## Proteome of wild-type and CP12 deletion Chlamydomonas reinhardtii at high and very low CO2

Wild-type Chlamydomonas reinhardtii cells and a CP12 deletion mutant were grown photoautotrophically under 2% CO2, then some cultures were moved to CO2-depleted air for 24 hours. CP12 is a small chloroplast protein that binds and regulates the Calvin–Benson cycle enzymes phosphoribulokinase and GAPDH. Very low CO2 induces the alga's CO2-concentrating mechanism, which includes bicarbonate transporters, carbonic anhydrases and packing of Rubisco into the pyrenoid.

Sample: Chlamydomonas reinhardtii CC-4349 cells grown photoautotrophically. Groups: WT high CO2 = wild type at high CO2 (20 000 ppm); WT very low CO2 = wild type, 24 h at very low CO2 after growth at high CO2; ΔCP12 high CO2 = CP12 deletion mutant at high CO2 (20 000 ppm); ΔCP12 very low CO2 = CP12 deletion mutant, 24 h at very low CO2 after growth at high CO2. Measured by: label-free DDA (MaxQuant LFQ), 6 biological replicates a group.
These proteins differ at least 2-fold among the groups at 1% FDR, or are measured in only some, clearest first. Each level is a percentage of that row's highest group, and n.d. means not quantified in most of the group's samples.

| id | protein | WT high CO2 | WT very low CO2 | ΔCP12 high CO2 | ΔCP12 very low CO2 |
| --- | --- | --- | --- | --- | --- |
| Cre03.g188250_4532.1.p |  | 36 | 2 | 100 | 83 |
| CHLRE_05g240850v5 | Uncharacterized protein | 98 | 9 | 100 | 8 |
| THI1 | Thiamine thiazole synthase, chloroplastic | 100 | 13 | 98 | 19 |
| CHLRE_09g390615v5 | Fungal lipase-type domain-containing protein | 100 | 61 | 32 | 18 |
| CHLRE_15g643550v5 | pyridoxal 5'-phosphate synthase (glutamine hydrolyzing) | 100 | 30 | 72 | 21 |
| CHLRE_01g050950v5 | Geranylgeranyl diphosphate reductase, chloroplastic | 100 | 29 | 80 | 33 |
| CHLRE_05g242000v5 | Mg-protoporphyrin IX chelatase | 100 | 25 | 81 | 35 |
| PORA | Protochlorophyllide reductase, chloroplastic | 97 | 24 | 100 | 31 |
| CHLRE_07g325500v5 | magnesium chelatase | 100 | 27 | 91 | 17 |
| CHLRE_11g467617v5 | Uncharacterized protein | 17 | 69 | 24 | 100 |
| CHLRE_12g510800v5 | Mg-protoporphyrin IX chelatase | 100 | 27 | 81 | 40 |
| CHLRE_02g087150v5 | Uncharacterized protein | 15 | 100 | 25 | 68 |
| Cre07.g356350_4532.3.p |  | 100 | 27 | 94 | 47 |
| Cre06.g307500_4532.1.p |  | 17 | 71 | 21 | 100 |
| CHLRE_02g081050v5 | Flagellar associated protein | 100 | 54 | 90 | 29 |
| Cre12.g509650_4532.1.p |  | 100 | 33 | 97 | 48 |
| CHLRE_02g143650v5 | Uncharacterized protein | 47 | 100 | 27 | 66 |
| CHLRE_10g458500v5 | aspartate kinase | 100 | 14 | 60 | 12 |
| CHLRE_03g199535v5 | Low molecular mass early light-induced protein | 100 | 24 | 72 | 32 |
| CHLRE_10g423300v5 | Peptidase S9 prolyl oligopeptidase catalytic domain-containing protein | 24 | 100 | 34 | 87 |
| CHLRE_16g663900v5 | Porphobilinogen deaminase, chloroplastic | 100 | 28 | 67 | 38 |
| CHLRE_08g373100v5 | Cytochrome P450 | 100 | 22 | 80 | 32 |
| CHLRE_11g479750v5 | signal-recognition-particle GTPase | 100 | 24 | 74 | 32 |
| CHLRE_12g510050v5 | magnesium-protoporphyrin IX monomethyl ester (oxidative) cyclase | 100 | 33 | 81 | 34 |
| CHLRE_17g721500v5 | Starch synthase, chloroplastic/amyloplastic | 64 | 30 | 73 | 100 |
| CHLRE_06g306300v5 | Mg-protoporphyrin IX chelatase | 100 | 35 | 84 | 46 |
| CHLRE_07g314150v5 | Zeta-carotene desaturase | 100 | 34 | 86 | 34 |
| Cre07.g324200_4532.1.p |  | 91 | 35 | 100 | 32 |
| GSA | Glutamate-1-semialdehyde 2,1-aminomutase, chloroplastic | 100 | 30 | 68 | 47 |
| CHLRE_02g092350v5 | Uncharacterized protein | 100 | 71 | 73 | 32 |
| CHLRE_13g578650v5 | NAD(P)-binding domain-containing protein | 100 | 39 | 84 | 35 |
| CHLRE_01g005150v5 | Aminotransferase class V domain-containing protein | 28 | 100 | 27 | 69 |
| CHLRE_05g232150v5 | Glutamate dehydrogenase | 36 | 100 | 44 | 83 |
| CHLRE_09g392867v5 | Uncharacterized protein | 46 | 100 | 14 | 21 |
| CHLRE_02g084000v5 | Uncharacterized protein | 84 | 31 | 100 | 41 |
| Cre09.g396300_4532.1.p |  | 100 | 37 | 97 | 47 |
| CHLRE_09g401886v5 | Cytochrome c peroxidase, mitochondrial | 39 | 86 | 39 | 100 |
| CHLRE_02g091050v5 | Delta-aminolevulinic acid dehydratase | 100 | 34 | 88 | 37 |
| CHLRE_01g027550v5 | Cytochrome P450 | 100 | 34 | 94 | 44 |
| CHLRE_12g515850v5 | DNA sliding clamp PCNA | 100 | 62 | 75 | 30 |
| CHLRE_12g546050v5 | 1-deoxy-D-xylulose-5-phosphate reductoisomerase | 100 | 42 | 68 | 37 |
| CHLRE_05g232200v5 | NADH:ubiquinone reductase (non-electrogenic) | 41 | 100 | 47 | 69 |
| CHLRE_16g691552v5 | NADH:ubiquinone reductase (non-electrogenic) | 40 | 100 | 48 | 83 |
| CHLRE_09g403800v5 | Uncharacterized protein | 61 | 100 | 26 | 15 |
| CHLRE_19g750547v5 | NADH:ubiquinone reductase (non-electrogenic) | 86 | 37 | 100 | 55 |
| CHLRE_13g562550v5 | NADPH:adrenodoxin oxidoreductase, mitochondrial | 41 | 94 | 59 | 100 |
| CHLRE_06g257950v5 | Aspartate aminotransferase | 82 | 33 | 100 | 41 |
| PRKA | Phosphoribulokinase, chloroplastic | 100 | 44 | 50 | 33 |
| CHLRE_01g004500v5 | Aconitase/3-isopropylmalate dehydratase large subunit alpha/beta/alpha domain-containing protein | 89 | 43 | 100 | 44 |
| CHLRE_06g295400v5 | Mitochondrial carrier protein | 43 | 90 | 51 | 100 |
| CHLRE_06g284900v5 | Peptidyl-prolyl cis-trans isomerase | 37 | 26 | 100 | 93 |
| CHLRE_16g688550v5 | Uncharacterized protein | 29 | 60 | 66 | 100 |
| CHLRE_07g318450v5 | Protein transport protein Sec61 subunit beta | 100 | 25 | 64 | 47 |
| Cre01.g049950_4532.1.p |  | 36 | 100 | 37 | 37 |
| CHLRE_07g313700v5 | glutamate--tRNA ligase | 100 | 41 | 81 | 56 |
| CHLRE_02g141400v5 | phosphoenolpyruvate carboxykinase (ATP) | 35 | 100 | 16 | 63 |
| CHLRE_09g416850v5 | Rhodanese domain-containing protein | 36 | 100 | 64 | 89 |
| CHLRE_16g675650v5 | methylmalonate-semialdehyde dehydrogenase (CoA acylating) | 35 | 100 | 38 | 69 |
| CHLRE_17g726750v5 | Phospho-2-dehydro-3-deoxyheptonate aldolase | 100 | 45 | 94 | 42 |
| CHLRE_17g741450v5 | Uncharacterized protein | 100 | 46 | 92 | 51 |
| CHLRE_12g552200v5 | Alpha-1,4 glucan phosphorylase | 95 | 41 | 100 | 75 |
| CHLRE_06g296400v5 | Isovaleryl-CoA dehydrogenase, mitochondrial | 35 | 100 | 41 | 94 |
| CHLRE_03g171100v5 | Uncharacterized protein | 100 | 54 | 45 | 41 |
| CHLRE_05g241950v5 | Uncharacterized protein | 34 | 62 | 44 | 100 |
| CreCp.g802321_4532.1.p |  | 84 | 44 | 100 | 55 |
| CHLRE_10g452450v5 | Uncharacterized protein | 90 | 43 | 100 | 49 |
| Cre06.g252650_4532.1.p |  | 76 | 36 | 100 | 97 |
| CHLRE_06g279400v5 | Carboxypeptidase | 40 | 100 | 54 | 93 |
| PSBQ | Oxygen-evolving enhancer protein 3, chloroplastic | 94 | 37 | 100 | 83 |
| CHLRE_05g241450v5 | SRP54-type proteins GTP-binding domain-containing protein | 100 | 37 | 71 | 40 |
| CHLRE_09g403900v5 | HNH nuclease domain-containing protein | 100 | 94 | 49 | 48 |
| CHLRE_13g602350v5 | indole-3-glycerol-phosphate synthase | 97 | 43 | 100 | 63 |
| CHLRE_10g423250v5 | Malate dehydrogenase | 43 | 100 | 40 | 94 |
| CHLRE_12g492600v5 | FAS1 domain-containing protein | 25 | 100 | 31 | 48 |
| CreCp.g802267_4532.1.p |  | 100 | 47 | 85 | 65 |
| CHLRE_03g165000v5 | Translation factor GUF1 homolog, chloroplastic | 100 | 54 | 78 | 40 |
| CHLRE_06g295450v5 | Uncharacterized protein | 45 | 95 | 48 | 100 |
| GPX5 | Glutathione peroxidase-like peroxiredoxin GPX5 | 43 | 100 | 41 | 82 |
| CHLRE_02g073700v5 | Uroporphyrinogen decarboxylase | 100 | 37 | 89 | 41 |
| CHLRE_09g386758v5 | Acetolactate synthase | 100 | 59 | 92 | 41 |
| CHLRE_03g145647v5 | Uncharacterized protein | 100 | 34 | 39 | 36 |
| Cre09.g393150_4532.2.p |  | 53 | 44 | 100 | 36 |
| CHLRE_03g180750v5 | 5-methyltetrahydropteroyltriglutamate--homocysteine S-methyltransferase | 94 | 52 | 100 | 49 |
| CHLRE_07g341850v5 | Translation initiation factor IF-2, chloroplastic | 86 | 38 | 100 | 60 |
| CHLRE_12g529400v5 | 40S ribosomal protein S27 | 100 | 45 | 100 | 78 |
| CHLRE_13g577450v5 | glycerol-3-phosphate dehydrogenase | 40 | 100 | 48 | 74 |
| STT7 | Serine/threonine-protein kinase stt7, chloroplastic | 43 | 89 | 54 | 100 |
| CHLRE_03g202950v5 | Calmodulin | 49 | 87 | 48 | 100 |
| CHLRE_03g180800v5 | Histone deacetylase interacting domain-containing protein | 48 | 100 | 50 | 29 |
| CHLRE_03g181300v5 | 3-phosphoshikimate 1-carboxyvinyltransferase | 93 | 46 | 100 | 49 |
| CHLRE_36g759747v5 | Uncharacterized protein | 100 | 55 | 68 | 42 |
| CHLRE_12g500500v5 | Methyltransferase | 100 | 53 | 65 | 45 |
| CreCp.g802331_4532.1.p |  | 100 | 45 | 96 | 66 |
| CHLRE_08g372800v5 | Splicing factor 3B subunit 3 | 59 | 100 | 49 | 31 |
| CHLRE_09g407700v5 | Uncharacterized protein | 31 | 100 | 45 | 86 |
| CreCp.g802329_4532.1.p |  | 100 | 47 | 95 | 57 |
| CHLRE_12g495850v5 | 3-oxoacyl-[acyl-carrier-protein] reductase | 44 | 100 | 52 | 88 |
| CHLRE_12g511900v5 | Ribulose-phosphate 3-epimerase | 74 | 38 | 99 | 100 |
| Cre10.g452800_4532.1.p |  | 34 | 68 | 34 | 100 |
| CreCp.g802303_4532.1.p |  | 100 | 49 | 99 | 69 |
| CHLRE_06g271700v5 | Peptidase M20 dimerisation domain-containing protein | 40 | 89 | 59 | 100 |
| CHLRE_17g723650v5 | acetyl-CoA C-acyltransferase | 61 | 100 | 43 | 75 |
| CHLRE_09g394547v5 | CBM20 domain-containing protein | 48 | 89 | 59 | 100 |
| CHLRE_12g508050v5 | ARID domain-containing protein | 56 | 100 | 42 | 33 |
| CHLRE_09g409100v5 | Uroporphyrinogen-III synthase | 100 | 39 | 99 | 46 |
| CHLRE_02g090850v5 | Clp R domain-containing protein | 58 | 48 | 100 | 82 |
| CHLRE_14g626900v5 | Phosphomannomutase | 55 | 42 | 64 | 100 |
| CHLRE_12g493950v5 | Uncharacterized protein | 89 | 46 | 100 | 71 |
| CHLRE_06g279850v5 | NAD(P)-binding domain-containing protein | 63 | 100 | 48 | 87 |
| CHLRE_10g459500v5 | Nucleolar GTP-binding protein 1 | 100 | 50 | 99 | 56 |
| CHLRE_09g396213v5 | Uncharacterized protein | 94 | 47 | 100 | 80 |
| CHLRE_12g498550v5 | Magnesium-protoporphyrin IX methyltransferase C-terminal domain-containing protein | 100 | 76 | 51 | 47 |
| CHLRE_08g368900v5 | Alanine--tRNA ligase | 100 | 61 | 64 | 45 |
| CHLRE_08g360900v5 | Uncharacterized protein | 100 | 46 | 88 | 64 |
| CHLRE_12g528700v5 | Uncharacterized protein | 100 | 48 | 91 | 69 |
| CHLRE_07g319300v5 | Uncharacterized protein | 42 | 100 | 43 | 34 |
| CHLRE_02g080350v5 | Ubiquitin carboxyl-terminal hydrolase | 52 | 100 | 48 | 45 |
| CHLRE_10g439900v5 | Uncharacterized protein | 83 | 100 | 81 | 41 |
| CHLRE_16g691800v5 | Flavodoxin-like domain-containing protein | 52 | 100 | 45 | 87 |
| CHLRE_19g750847v5 | Band 7 domain-containing protein | 46 | 100 | 54 | 84 |
| CHLRE_16g687350v5 | Acyl-coenzyme A oxidase | 50 | 100 | 51 | 65 |
| CreCp.g802300_4532.1.p |  | 96 | 40 | 100 | 91 |
| CreCp.g802287_4532.1.p |  | 56 | 39 | 91 | 100 |
| ATPD | ATP synthase delta chain, chloroplastic | 50 | 48 | 100 | 91 |
| CHLRE_01g038850v5 | Uncharacterized protein | 49 | 100 | 57 | 42 |
| CHLRE_10g456200v5 | 40S ribosomal protein S24 | 100 | 48 | 87 | 88 |
| CreCp.g802288_4532.1.p |  | 94 | 47 | 100 | 70 |
| CHLRE_10g441200v5 | HTH La-type RNA-binding domain-containing protein | 84 | 55 | 100 | 45 |
| CHLRE_11g467400v5 | Uncharacterized protein | 100 | 42 | 76 | 43 |
| CHLRE_12g542300v5 | Uncharacterized protein | 44 | 83 | 49 | 100 |
| CHLRE_05g242858v5 | Uncharacterized protein | 49 | 100 | 52 | 39 |
| CHLRE_01g049000v5 | 4a-hydroxytetrahydrobiopterin dehydratase | 100 | 49 | 71 | 69 |
| CHLRE_16g695100v5 | Acyl-CoA oxidase | 52 | 100 | 46 | 70 |
| CHLRE_01g055408v5 | acetate--CoA ligase | 100 | 39 | 69 | 39 |
| CHLRE_02g097550v5 | Transcriptional regulatory protein | 100 | 50 | 69 | 46 |
| CHLRE_12g528750v5 | Uncharacterized protein | 100 | 49 | 81 | 50 |
| CHLRE_12g494750v5 | Uncharacterized protein | 73 | 44 | 100 | 63 |
| CreCp.g802327_4532.1.p |  | 44 | 50 | 85 | 100 |
| GBLP | Small ribosomal subunit protein RACK1 | 100 | 48 | 86 | 78 |
| CreCp.g802277_4532.1.p |  | 100 | 47 | 94 | 96 |
| CHLRE_02g091100v5 | Ribosomal protein L15 | 71 | 44 | 100 | 69 |
| CHLRE_10g420750v5 | Ribosomal protein eL8/eL30/eS12/Gadd45 domain-containing protein | 95 | 46 | 100 | 73 |
| CHLRE_17g705500v5 | Pherophorin domain-containing protein | 48 | 100 | 42 | 38 |
| Cre02.g085450_4532.1.p |  | 100 | 48 | 83 | 63 |
| CHLRE_09g394350v5 | Uncharacterized protein | 44 | 100 | 54 | 47 |
| CHLRE_03g171950v5 | phosphoenolpyruvate carboxylase | 46 | 96 | 60 | 100 |
| CreCp.g802304_4532.1.p |  | 88 | 48 | 100 | 74 |
| CHLRE_03g201400v5 | PPM-type phosphatase domain-containing protein | 57 | 100 | 51 | 48 |
| CHLRE_02g077750v5 | Flagellar associated protein | 46 | 100 | 46 | 90 |
| CHLRE_03g145507v5 | Uncharacterized protein | 100 | 59 | 46 | 66 |
| CHLRE_09g415950v5 | Large ribosomal subunit protein uL6 alpha-beta domain-containing protein | 82 | 49 | 100 | 97 |
| CHLRE_11g467350v5 | Acyl-coenzyme A oxidase | 47 | 100 | 61 | 72 |
| CHLRE_16g680454v5 | Uncharacterized protein | 45 | 99 | 76 | 100 |
| CHLRE_05g247450v5 | Rhodanese domain-containing protein | 89 | 100 | 81 | 48 |
| CHLRE_03g156250v5 | Ysc84 actin-binding domain-containing protein | 49 | 100 | 58 | 73 |
| Cre02.g087700_4532.1.p |  | 49 | 77 | 69 | 100 |
| CHLRE_16g673001v5 | Lipid desaturase domain-containing protein | 42 | 54 | 47 | 100 |
| CreCp.g802294_4532.1.p |  | 100 | 46 | 87 | 90 |
| CHLRE_13g569350v5 | Flavanone 4-reductase | 49 | 68 | 80 | 100 |
| CHLRE_07g325746v5 | 60S ribosomal protein L38 | 100 | 50 | 100 | 84 |
| CHLRE_01g053000v5 | Glycerol-3-phosphate dehydrogenase [NAD(+)] | 53 | 100 | 47 | 84 |
| CHLRE_09g394200v5 | FAS1 domain-containing protein | 44 | 97 | 45 | 100 |
| CHLRE_03g144847v5 | Pyruvate kinase | 54 | 100 | 60 | 48 |
| CHLRE_02g091550v5 | Uncharacterized protein | 52 | 49 | 57 | 100 |
| CHLRE_10g428050v5 | Uncharacterized protein | 65 | 100 | 58 | 48 |
| CHLRE_06g264300v5 | 30S ribosomal protein S15 | 85 | 49 | 100 | 59 |

Chlorophyll biosynthesis enzymes, including magnesium chelatase subunits, protochlorophyllide reductase, glutamate-1-semialdehyde aminomutase and porphobilinogen deaminase, are highest at high CO2 in both strains and fall after transfer to very low CO2. The carbon-concentrating components LCIB (Cre10.g452800) and LCIC (Cre06.g307500) instead peak under very low CO2. Phosphoribulokinase at high CO2 is about half as abundant in the mutant as in the wild type.